Human stool polar metabolites under three diets, HILIC negative mode

This page compares stool from healthy volunteers fed an omnivore diet, a vegan diet, or exclusive enteral nutrition with Modulen, a fiber-free liquid formula. During the study, all participants took oral vancomycin and neomycin and drank a polyethylene glycol bowel purge to strip out the gut microbiota, and samples spanning that period are pooled. Gut bacteria normally deconjugate bile acids and ferment fiber into short-chain fatty acids.

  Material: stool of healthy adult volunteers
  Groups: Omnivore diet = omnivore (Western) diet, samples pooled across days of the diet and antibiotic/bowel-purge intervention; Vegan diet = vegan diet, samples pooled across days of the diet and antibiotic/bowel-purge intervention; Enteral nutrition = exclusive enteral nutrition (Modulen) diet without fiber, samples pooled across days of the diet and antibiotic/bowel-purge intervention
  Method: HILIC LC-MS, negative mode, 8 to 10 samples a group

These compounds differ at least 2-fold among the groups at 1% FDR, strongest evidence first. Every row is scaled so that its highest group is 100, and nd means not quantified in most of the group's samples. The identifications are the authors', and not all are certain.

| molecule | Omnivore diet | Vegan diet | Enteral nutrition |
| --- | --- | --- | --- |
| Quinic acid | 89 | 100 | 7 |
| Ascorbic acid | 47 | 100 | 8 |
| Glycodeoxycholic acid or Glycochenodeoxycholic acid | 4 | 5 | 100 |
| Glycocholic acid | 9 | 5 | 100 |
| EPA | 39 | 17 | 100 |
| Taurocholic acid | 10 | 5 | 100 |
| Taurohyodeoxycholic acid or Tauroursodeoxycholic acid | 16 | 9 | 100 |
| 4-Methylcatechol | 49 | 100 | 21 |
| Hypoxanthine | 100 | 78 | 18 |
| Folic acid | 18 | 27 | 100 |
| Glucose or Fructose or Galactose | 97 | 100 | 31 |
| Isovaleric acid | 42 | 100 | 16 |
| Uric acid | 22 | 23 | 100 |
| 3-Methyladipic acid or Pimelic acid | 68 | 100 | 29 |
| Caprylic acid | 27 | 100 | 82 |
| Butyric acid | 61 | 100 | 29 |
| Malonic acid | 77 | 100 | 37 |
| myo-Inositol | 100 | 93 | 41 |
| Succinic acid | 35 | 37 | 100 |
| Adipic acid | 77 | 100 | 38 |
| Erythronic acid | 42 | 58 | 100 |

Conjugated bile acids (glycocholic, taurocholic and glycodeoxy- or glycochenodeoxycholic acid) are highest on the enteral formula, pointing to less bacterial deconjugation on a fiber-free diet. Quinic and ascorbic acid, which come from plant foods and coffee, peak in vegans. Folic acid is highest with the formula, which is fortified.